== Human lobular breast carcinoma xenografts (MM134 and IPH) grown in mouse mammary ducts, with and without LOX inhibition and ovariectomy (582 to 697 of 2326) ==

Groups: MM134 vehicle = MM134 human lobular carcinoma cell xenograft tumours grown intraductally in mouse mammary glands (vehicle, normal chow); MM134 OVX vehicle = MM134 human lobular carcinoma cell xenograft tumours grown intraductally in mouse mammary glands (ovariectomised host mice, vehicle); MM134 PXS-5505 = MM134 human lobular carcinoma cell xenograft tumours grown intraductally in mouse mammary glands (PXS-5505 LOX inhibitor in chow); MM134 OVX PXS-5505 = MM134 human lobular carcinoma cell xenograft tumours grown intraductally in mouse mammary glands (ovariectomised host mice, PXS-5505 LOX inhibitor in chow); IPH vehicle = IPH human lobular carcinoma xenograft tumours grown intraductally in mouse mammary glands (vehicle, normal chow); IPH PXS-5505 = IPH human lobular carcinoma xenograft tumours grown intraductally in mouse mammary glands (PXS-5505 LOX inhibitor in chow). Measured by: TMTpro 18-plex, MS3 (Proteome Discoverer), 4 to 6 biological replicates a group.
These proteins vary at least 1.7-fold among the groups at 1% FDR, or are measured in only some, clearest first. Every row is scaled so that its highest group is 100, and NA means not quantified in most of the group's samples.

CSTF1: MM134 vehicle = 95, MM134 OVX vehicle = 95, MM134 PXS-5505 = 100, MM134 OVX PXS-5505 = 91, IPH vehicle = 39, IPH PXS-5505 = 33; CHID1: MM134 vehicle = 94, MM134 OVX vehicle = 100, MM134 PXS-5505 = 96, MM134 OVX PXS-5505 = 98, IPH vehicle = 33, IPH PXS-5505 = 32; CFL1: MM134 vehicle = 38, MM134 OVX vehicle = 32, MM134 PXS-5505 = 34, MM134 OVX PXS-5505 = 34, IPH vehicle = 100, IPH PXS-5505 = 81; ADGRL2: MM134 vehicle = 92, MM134 OVX vehicle = 99, MM134 PXS-5505 = 93, MM134 OVX PXS-5505 = 100, IPH vehicle = 27, IPH PXS-5505 = 24; SLC20A2: MM134 vehicle = 22, MM134 OVX vehicle = 22, MM134 PXS-5505 = 17, MM134 OVX PXS-5505 = 21, IPH vehicle = 75, IPH PXS-5505 = 100; ARHGEF10L: MM134 vehicle = 100, MM134 OVX vehicle = 77, MM134 PXS-5505 = 84, MM134 OVX PXS-5505 = 62, IPH vehicle = 23, IPH PXS-5505 = 25; NDUFAF3: MM134 vehicle = 37, MM134 OVX vehicle = 34, MM134 PXS-5505 = 37, MM134 OVX PXS-5505 = 35, IPH vehicle = 100, IPH PXS-5505 = 90; MDC1: MM134 vehicle = 100, MM134 OVX vehicle = 67, MM134 PXS-5505 = 79, MM134 OVX PXS-5505 = 64, IPH vehicle = 32, IPH PXS-5505 = 27; PAN2: MM134 vehicle = 27, MM134 OVX vehicle = 27, MM134 PXS-5505 = 31, MM134 OVX PXS-5505 = 29, IPH vehicle = 100, IPH PXS-5505 = 86; TP53BP1: MM134 vehicle = 100, MM134 OVX vehicle = 83, MM134 PXS-5505 = 82, MM134 OVX PXS-5505 = 81, IPH vehicle = 27, IPH PXS-5505 = 25; IFT43: MM134 vehicle = 87, MM134 OVX vehicle = 96, MM134 PXS-5505 = 100, MM134 OVX PXS-5505 = 100, IPH vehicle = 36, IPH PXS-5505 = 41; HNRNPH3: MM134 vehicle = 100, MM134 OVX vehicle = 96, MM134 PXS-5505 = 87, MM134 OVX PXS-5505 = 86, IPH vehicle = 35, IPH PXS-5505 = 36.
LIPT2: MM134 vehicle = 84, MM134 OVX vehicle = 100, MM134 PXS-5505 = 69, MM134 OVX PXS-5505 = 100, IPH vehicle = 31, IPH PXS-5505 = 27; CALU: MM134 vehicle = 35, MM134 OVX vehicle = 36, MM134 PXS-5505 = 37, MM134 OVX PXS-5505 = 40, IPH vehicle = 100, IPH PXS-5505 = 86; SMCHD1: MM134 vehicle = 27, MM134 OVX vehicle = 24, MM134 PXS-5505 = 29, MM134 OVX PXS-5505 = 23, IPH vehicle = 99, IPH PXS-5505 = 100; LPCAT3: MM134 vehicle = 21, MM134 OVX vehicle = 28, MM134 PXS-5505 = 24, MM134 OVX PXS-5505 = 22, IPH vehicle = 100, IPH PXS-5505 = 93; FUCA2: MM134 vehicle = 38, MM134 OVX vehicle = 31, MM134 PXS-5505 = 34, MM134 OVX PXS-5505 = 33, IPH vehicle = 100, IPH PXS-5505 = 84; RIGI: MM134 vehicle = 28, MM134 OVX vehicle = 23, MM134 PXS-5505 = 29, MM134 OVX PXS-5505 = 19, IPH vehicle = 100, IPH PXS-5505 = 81; NARS2: MM134 vehicle = 100, MM134 OVX vehicle = 100, MM134 PXS-5505 = 68, MM134 OVX PXS-5505 = 80, IPH vehicle = 32, IPH PXS-5505 = 19; GOT2: MM134 vehicle = 100, MM134 OVX vehicle = 98, MM134 PXS-5505 = 83, MM134 OVX PXS-5505 = 95, IPH vehicle = 35, IPH PXS-5505 = 35; H1-2: MM134 vehicle = 100, MM134 OVX vehicle = 48, MM134 PXS-5505 = 74, MM134 OVX PXS-5505 = 50, IPH vehicle = 26, IPH PXS-5505 = 25; ABCD3: MM134 vehicle = 19, MM134 OVX vehicle = 20, MM134 PXS-5505 = 20, MM134 OVX PXS-5505 = 16, IPH vehicle = 100, IPH PXS-5505 = 79; C5orf24: MM134 vehicle = 100, MM134 OVX vehicle = 94, MM134 PXS-5505 = 81, MM134 OVX PXS-5505 = 100, IPH vehicle = 32, IPH PXS-5505 = 29; RNF213: MM134 vehicle = 28, MM134 OVX vehicle = 27, MM134 PXS-5505 = 28, MM134 OVX PXS-5505 = 22, IPH vehicle = 100, IPH PXS-5505 = 94.
ACOT9: MM134 vehicle = 26, MM134 OVX vehicle = 30, MM134 PXS-5505 = 24, MM134 OVX PXS-5505 = 26, IPH vehicle = 100, IPH PXS-5505 = 91; LONP2: MM134 vehicle = 30, MM134 OVX vehicle = 27, MM134 PXS-5505 = 36, MM134 OVX PXS-5505 = 32, IPH vehicle = 100, IPH PXS-5505 = 87; PAXX: MM134 vehicle = 44, MM134 OVX vehicle = 38, MM134 PXS-5505 = 37, MM134 OVX PXS-5505 = 35, IPH vehicle = 100, IPH PXS-5505 = 92; HSPE1: MM134 vehicle = 37, MM134 OVX vehicle = 37, MM134 PXS-5505 = 32, MM134 OVX PXS-5505 = 35, IPH vehicle = 100, IPH PXS-5505 = 90; SP110: MM134 vehicle = 26, MM134 OVX vehicle = 27, MM134 PXS-5505 = 27, MM134 OVX PXS-5505 = 22, IPH vehicle = 100, IPH PXS-5505 = 94; VTCN1: MM134 vehicle = 26, MM134 OVX vehicle = 21, MM134 PXS-5505 = 21, MM134 OVX PXS-5505 = 17, IPH vehicle = 100, IPH PXS-5505 = 79; GPI: MM134 vehicle = 38, MM134 OVX vehicle = 34, MM134 PXS-5505 = 41, MM134 OVX PXS-5505 = 31, IPH vehicle = 82, IPH PXS-5505 = 100; AZGP1: MM134 vehicle = 26, MM134 OVX vehicle = 31, MM134 PXS-5505 = 29, MM134 OVX PXS-5505 = 28, IPH vehicle = 100, IPH PXS-5505 = 70; NCSTN: MM134 vehicle = 45, MM134 OVX vehicle = 39, MM134 PXS-5505 = 37, MM134 OVX PXS-5505 = 41, IPH vehicle = 94, IPH PXS-5505 = 100; CAPN7: MM134 vehicle = 34, MM134 OVX vehicle = 36, MM134 PXS-5505 = 32, MM134 OVX PXS-5505 = 34, IPH vehicle = 100, IPH PXS-5505 = 87; HGD: MM134 vehicle = 75, MM134 OVX vehicle = 98, MM134 PXS-5505 = 73, MM134 OVX PXS-5505 = 100, IPH vehicle = 30, IPH PXS-5505 = 31; DHCR24: MM134 vehicle = 37, MM134 OVX vehicle = 32, MM134 PXS-5505 = 29, MM134 OVX PXS-5505 = 23, IPH vehicle = 100, IPH PXS-5505 = 81.
DNAJB6: MM134 vehicle = 41, MM134 OVX vehicle = 39, MM134 PXS-5505 = 42, MM134 OVX PXS-5505 = 44, IPH vehicle = 100, IPH PXS-5505 = 86; DDHD2: MM134 vehicle = 100, MM134 OVX vehicle = 97, MM134 PXS-5505 = 87, MM134 OVX PXS-5505 = 95, IPH vehicle = 25, IPH PXS-5505 = 25; TMEM192: MM134 vehicle = 33, MM134 OVX vehicle = 26, MM134 PXS-5505 = 27, MM134 OVX PXS-5505 = 24, IPH vehicle = 100, IPH PXS-5505 = 93; COQ8B: MM134 vehicle = 30, MM134 OVX vehicle = 30, MM134 PXS-5505 = 30, MM134 OVX PXS-5505 = 31, IPH vehicle = 100, IPH PXS-5505 = 85; PRKAA1: MM134 vehicle = 29, MM134 OVX vehicle = 41, MM134 PXS-5505 = 37, MM134 OVX PXS-5505 = 38, IPH vehicle = 100, IPH PXS-5505 = 98; SLC4A2: MM134 vehicle = 100, MM134 OVX vehicle = 83, MM134 PXS-5505 = 99, MM134 OVX PXS-5505 = 64, IPH vehicle = 29, IPH PXS-5505 = 29; ERG28: MM134 vehicle = 27, MM134 OVX vehicle = 20, MM134 PXS-5505 = 23, MM134 OVX PXS-5505 = 18, IPH vehicle = 100, IPH PXS-5505 = 86; Golm2 from Mus musculus: MM134 vehicle = 34, MM134 OVX vehicle = 29, MM134 PXS-5505 = 23, MM134 OVX PXS-5505 = 25, IPH vehicle = 90, IPH PXS-5505 = 100; ABCD1: MM134 vehicle = 29, MM134 OVX vehicle = 32, MM134 PXS-5505 = 29, MM134 OVX PXS-5505 = 27, IPH vehicle = 100, IPH PXS-5505 = 86; Hmgn2 from Mus musculus: MM134 vehicle = 99, MM134 OVX vehicle = 100, MM134 PXS-5505 = 92, MM134 OVX PXS-5505 = 99, IPH vehicle = 31, IPH PXS-5505 = 32; HMBS: MM134 vehicle = 48, MM134 OVX vehicle = 35, MM134 PXS-5505 = 39, MM134 OVX PXS-5505 = 39, IPH vehicle = 100, IPH PXS-5505 = 93; SELENOW: MM134 vehicle = 25, MM134 OVX vehicle = 35, MM134 PXS-5505 = 29, MM134 OVX PXS-5505 = 39, IPH vehicle = 100, IPH PXS-5505 = 94.
HNRNPA1: MM134 vehicle = 97, MM134 OVX vehicle = 90, MM134 PXS-5505 = 100, MM134 OVX PXS-5505 = 84, IPH vehicle = 39, IPH PXS-5505 = 36; GBE1: MM134 vehicle = 93, MM134 OVX vehicle = 91, MM134 PXS-5505 = 99, MM134 OVX PXS-5505 = 100, IPH vehicle = 34, IPH PXS-5505 = 43; FOXA1: MM134 vehicle = 100, MM134 OVX vehicle = 93, MM134 PXS-5505 = 78, MM134 OVX PXS-5505 = 78, IPH vehicle = 28, IPH PXS-5505 = 24; BCL7A: MM134 vehicle = 100, MM134 OVX vehicle = 81, MM134 PXS-5505 = 65, MM134 OVX PXS-5505 = 84, IPH vehicle = 24, IPH PXS-5505 = 29; MRNIP: MM134 vehicle = 100, MM134 OVX vehicle = 92, MM134 PXS-5505 = 98, MM134 OVX PXS-5505 = 84, IPH vehicle = 26, IPH PXS-5505 = 27; CLIC3: MM134 vehicle = 30, MM134 OVX vehicle = 33, MM134 PXS-5505 = 33, MM134 OVX PXS-5505 = 35, IPH vehicle = 100, IPH PXS-5505 = 85; STT3B: MM134 vehicle = 29, MM134 OVX vehicle = 23, MM134 PXS-5505 = 26, MM134 OVX PXS-5505 = 20, IPH vehicle = 100, IPH PXS-5505 = 90; GATM: MM134 vehicle = 24, MM134 OVX vehicle = 20, MM134 PXS-5505 = 16, MM134 OVX PXS-5505 = 14, IPH vehicle = 62, IPH PXS-5505 = 100; SCO2: MM134 vehicle = 94, MM134 OVX vehicle = 89, MM134 PXS-5505 = 86, MM134 OVX PXS-5505 = 100, IPH vehicle = 38, IPH PXS-5505 = 39; AGK: MM134 vehicle = 32, MM134 OVX vehicle = 22, MM134 PXS-5505 = 23, MM134 OVX PXS-5505 = 18, IPH vehicle = 100, IPH PXS-5505 = 77; MYH10: MM134 vehicle = 95, MM134 OVX vehicle = 100, MM134 PXS-5505 = 85, MM134 OVX PXS-5505 = 96, IPH vehicle = 27, IPH PXS-5505 = 31; ITSN1: MM134 vehicle = 49, MM134 OVX vehicle = 35, MM134 PXS-5505 = 41, MM134 OVX PXS-5505 = 35, IPH vehicle = 92, IPH PXS-5505 = 100.
PALMD: MM134 vehicle = 36, MM134 OVX vehicle = 39, MM134 PXS-5505 = 35, MM134 OVX PXS-5505 = 39, IPH vehicle = 78, IPH PXS-5505 = 100; NT5DC3: MM134 vehicle = 30, MM134 OVX vehicle = 24, MM134 PXS-5505 = 34, MM134 OVX PXS-5505 = 30, IPH vehicle = 69, IPH PXS-5505 = 100; ABHD11: MM134 vehicle = 33, MM134 OVX vehicle = 40, MM134 PXS-5505 = 36, MM134 OVX PXS-5505 = 41, IPH vehicle = 100, IPH PXS-5505 = 98; TP53I11: MM134 vehicle = 46, MM134 OVX vehicle = 23, MM134 PXS-5505 = 31, MM134 OVX PXS-5505 = 22, IPH vehicle = 100, IPH PXS-5505 = 98; DNAJC3: MM134 vehicle = 29, MM134 OVX vehicle = 29, MM134 PXS-5505 = 30, MM134 OVX PXS-5505 = 29, IPH vehicle = 100, IPH PXS-5505 = 91; C1RL: MM134 vehicle = 37, MM134 OVX vehicle = 37, MM134 PXS-5505 = 40, MM134 OVX PXS-5505 = 38, IPH vehicle = 91, IPH PXS-5505 = 100; RBBP4: MM134 vehicle = 93, MM134 OVX vehicle = 80, MM134 PXS-5505 = 100, MM134 OVX PXS-5505 = 88, IPH vehicle = 35, IPH PXS-5505 = 34; MSN: MM134 vehicle = 94, MM134 OVX vehicle = 68, MM134 PXS-5505 = 100, MM134 OVX PXS-5505 = 69, IPH vehicle = 22, IPH PXS-5505 = 23; TM9SF2: MM134 vehicle = 28, MM134 OVX vehicle = 29, MM134 PXS-5505 = 29, MM134 OVX PXS-5505 = 26, IPH vehicle = 100, IPH PXS-5505 = 83; H1-10: MM134 vehicle = 100, MM134 OVX vehicle = 54, MM134 PXS-5505 = 56, MM134 OVX PXS-5505 = 50, IPH vehicle = 30, IPH PXS-5505 = 24; GCNT1: MM134 vehicle = 39, MM134 OVX vehicle = 33, MM134 PXS-5505 = 31, MM134 OVX PXS-5505 = 32, IPH vehicle = 99, IPH PXS-5505 = 100; ATP5IF1: MM134 vehicle = 100, MM134 OVX vehicle = 93, MM134 PXS-5505 = 97, MM134 OVX PXS-5505 = 95, IPH vehicle = 36, IPH PXS-5505 = 38.
Dpf3 from Mus musculus: MM134 vehicle = 77, MM134 OVX vehicle = 79, MM134 PXS-5505 = 69, MM134 OVX PXS-5505 = 100, IPH vehicle = 28, IPH PXS-5505 = 38; KRT19: MM134 vehicle = 32, MM134 OVX vehicle = 47, MM134 PXS-5505 = 34, MM134 OVX PXS-5505 = 44, IPH vehicle = 100, IPH PXS-5505 = 89; NUDT4B: MM134 vehicle = 90, MM134 OVX vehicle = 91, MM134 PXS-5505 = 64, MM134 OVX PXS-5505 = 100, IPH vehicle = 34, IPH PXS-5505 = 29; EIF1AD: MM134 vehicle = 34, MM134 OVX vehicle = 33, MM134 PXS-5505 = 35, MM134 OVX PXS-5505 = 37, IPH vehicle = 100, IPH PXS-5505 = 79; FN1: MM134 vehicle = 85, MM134 OVX vehicle = 56, MM134 PXS-5505 = 100, MM134 OVX PXS-5505 = 54, IPH vehicle = 23, IPH PXS-5505 = 24; VDAC3: MM134 vehicle = 31, MM134 OVX vehicle = 28, MM134 PXS-5505 = 26, MM134 OVX PXS-5505 = 30, IPH vehicle = 98, IPH PXS-5505 = 100; NUDT2: MM134 vehicle = 78, MM134 OVX vehicle = 98, MM134 PXS-5505 = 84, MM134 OVX PXS-5505 = 100, IPH vehicle = 47, IPH PXS-5505 = 27; KLC3: MM134 vehicle = 82, MM134 OVX vehicle = 96, MM134 PXS-5505 = 76, MM134 OVX PXS-5505 = 100, IPH vehicle = 35, IPH PXS-5505 = 33; VWA1: MM134 vehicle = 51, MM134 OVX vehicle = 19, MM134 PXS-5505 = 24, MM134 OVX PXS-5505 = 22, IPH vehicle = 83, IPH PXS-5505 = 100; MGLL: MM134 vehicle = 100, MM134 OVX vehicle = 43, MM134 PXS-5505 = 93, MM134 OVX PXS-5505 = 38, IPH vehicle = 24, IPH PXS-5505 = 27; VAMP7: MM134 vehicle = 30, MM134 OVX vehicle = 26, MM134 PXS-5505 = 33, MM134 OVX PXS-5505 = 26, IPH vehicle = 100, IPH PXS-5505 = 84; HYI: MM134 vehicle = 83, MM134 OVX vehicle = 100, MM134 PXS-5505 = 82, MM134 OVX PXS-5505 = 94, IPH vehicle = 36, IPH PXS-5505 = 31.
KIF16B: MM134 vehicle = 30, MM134 OVX vehicle = 28, MM134 PXS-5505 = 33, MM134 OVX PXS-5505 = 31, IPH vehicle = 100, IPH PXS-5505 = 96; PPIH: MM134 vehicle = 100, MM134 OVX vehicle = 80, MM134 PXS-5505 = 88, MM134 OVX PXS-5505 = 85, IPH vehicle = 36, IPH PXS-5505 = 34; BDH2: MM134 vehicle = 100, MM134 OVX vehicle = 97, MM134 PXS-5505 = 76, MM134 OVX PXS-5505 = 87, IPH vehicle = 27, IPH PXS-5505 = 35; PLXNB3: MM134 vehicle = 31, MM134 OVX vehicle = 32, MM134 PXS-5505 = 30, MM134 OVX PXS-5505 = 32, IPH vehicle = 100, IPH PXS-5505 = 88; RER1: MM134 vehicle = 31, MM134 OVX vehicle = 25, MM134 PXS-5505 = 25, MM134 OVX PXS-5505 = 19, IPH vehicle = 100, IPH PXS-5505 = 94; RRM1: MM134 vehicle = 100, MM134 OVX vehicle = 46, MM134 PXS-5505 = 69, MM134 OVX PXS-5505 = 45, IPH vehicle = 26, IPH PXS-5505 = 25; SEC14L1: MM134 vehicle = 36, MM134 OVX vehicle = 33, MM134 PXS-5505 = 37, MM134 OVX PXS-5505 = 38, IPH vehicle = 100, IPH PXS-5505 = 100; GLS: MM134 vehicle = 47, MM134 OVX vehicle = 100, MM134 PXS-5505 = 34, MM134 OVX PXS-5505 = 77, IPH vehicle = 20, IPH PXS-5505 = 25; DUS3L: MM134 vehicle = 44, MM134 OVX vehicle = 33, MM134 PXS-5505 = 34, MM134 OVX PXS-5505 = 30, IPH vehicle = 100, IPH PXS-5505 = 98; PCNP: MM134 vehicle = 100, MM134 OVX vehicle = 85, MM134 PXS-5505 = 79, MM134 OVX PXS-5505 = 73, IPH vehicle = 33, IPH PXS-5505 = 35; ENPP1: MM134 vehicle = 100, MM134 OVX vehicle = 95, MM134 PXS-5505 = 93, MM134 OVX PXS-5505 = 99, IPH vehicle = 34, IPH PXS-5505 = 35; CTBP2: MM134 vehicle = 94, MM134 OVX vehicle = 88, MM134 PXS-5505 = 81, MM134 OVX PXS-5505 = 100, IPH vehicle = 43, IPH PXS-5505 = 33.
CUSTOS: MM134 vehicle = 100, MM134 OVX vehicle = 84, MM134 PXS-5505 = 97, MM134 OVX PXS-5505 = 94, IPH vehicle = 37, IPH PXS-5505 = 38; ISYNA1: MM134 vehicle = 100, MM134 OVX vehicle = 83, MM134 PXS-5505 = 99, MM134 OVX PXS-5505 = 90, IPH vehicle = 39, IPH PXS-5505 = 33; C2orf72: MM134 vehicle = 90, MM134 OVX vehicle = 100, MM134 PXS-5505 = 94, MM134 OVX PXS-5505 = 94, IPH vehicle = 21, IPH PXS-5505 = 25; CPNE1: MM134 vehicle = 43, MM134 OVX vehicle = 39, MM134 PXS-5505 = 41, MM134 OVX PXS-5505 = 40, IPH vehicle = 98, IPH PXS-5505 = 100; CASKIN2: MM134 vehicle = 41, MM134 OVX vehicle = 37, MM134 PXS-5505 = 40, MM134 OVX PXS-5505 = 36, IPH vehicle = 100, IPH PXS-5505 = 94; NMRAL1: MM134 vehicle = 39, MM134 OVX vehicle = 31, MM134 PXS-5505 = 37, MM134 OVX PXS-5505 = 29, IPH vehicle = 100, IPH PXS-5505 = 81; CSNK1E: MM134 vehicle = 74, MM134 OVX vehicle = 100, MM134 PXS-5505 = 90, MM134 OVX PXS-5505 = 100, IPH vehicle = 34, IPH PXS-5505 = 30; CLPTM1L: MM134 vehicle = 25, MM134 OVX vehicle = 25, MM134 PXS-5505 = 27, MM134 OVX PXS-5505 = 25, IPH vehicle = 100, IPH PXS-5505 = 93; ACOX2: MM134 vehicle = 77, MM134 OVX vehicle = 100, MM134 PXS-5505 = 63, MM134 OVX PXS-5505 = 94, IPH vehicle = 32, IPH PXS-5505 = 30; NEU3: MM134 vehicle = 100, MM134 OVX vehicle = 75, MM134 PXS-5505 = 57, MM134 OVX PXS-5505 = 69, IPH vehicle = 20, IPH PXS-5505 = 21; CBS: MM134 vehicle = 25, MM134 OVX vehicle = 18, MM134 PXS-5505 = 24, MM134 OVX PXS-5505 = 21, IPH vehicle = 100, IPH PXS-5505 = 95; STAT2: MM134 vehicle = 38, MM134 OVX vehicle = 34, MM134 PXS-5505 = 39, MM134 OVX PXS-5505 = 33, IPH vehicle = 100, IPH PXS-5505 = 85.
TOR1B: MM134 vehicle = 33, MM134 OVX vehicle = 27, MM134 PXS-5505 = 35, MM134 OVX PXS-5505 = 29, IPH vehicle = 100, IPH PXS-5505 = 82; SLC2A1: MM134 vehicle = 100, MM134 OVX vehicle = 34, MM134 PXS-5505 = 90, MM134 OVX PXS-5505 = 30, IPH vehicle = 21, IPH PXS-5505 = 20; TP53BP2: MM134 vehicle = 39, MM134 OVX vehicle = 34, MM134 PXS-5505 = 38, MM134 OVX PXS-5505 = 38, IPH vehicle = 89, IPH PXS-5505 = 100; HSPA14: MM134 vehicle = 50, MM134 OVX vehicle = 42, MM134 PXS-5505 = 47, MM134 OVX PXS-5505 = 37, IPH vehicle = 100, IPH PXS-5505 = 90; Terf2ip from Mus musculus: MM134 vehicle = 100, MM134 OVX vehicle = 75, MM134 PXS-5505 = 78, MM134 OVX PXS-5505 = 83, IPH vehicle = 34, IPH PXS-5505 = 38; SLC27A2: MM134 vehicle = 86, MM134 OVX vehicle = 48, MM134 PXS-5505 = 100, MM134 OVX PXS-5505 = 49, IPH vehicle = 20, IPH PXS-5505 = 22; PSME4: MM134 vehicle = 43, MM134 OVX vehicle = 36, MM134 PXS-5505 = 41, MM134 OVX PXS-5505 = 34, IPH vehicle = 100, IPH PXS-5505 = 91; Atp8a1 from Mus musculus: MM134 vehicle = 32, MM134 OVX vehicle = 37, MM134 PXS-5505 = 41, MM134 OVX PXS-5505 = 34, IPH vehicle = 99, IPH PXS-5505 = 100.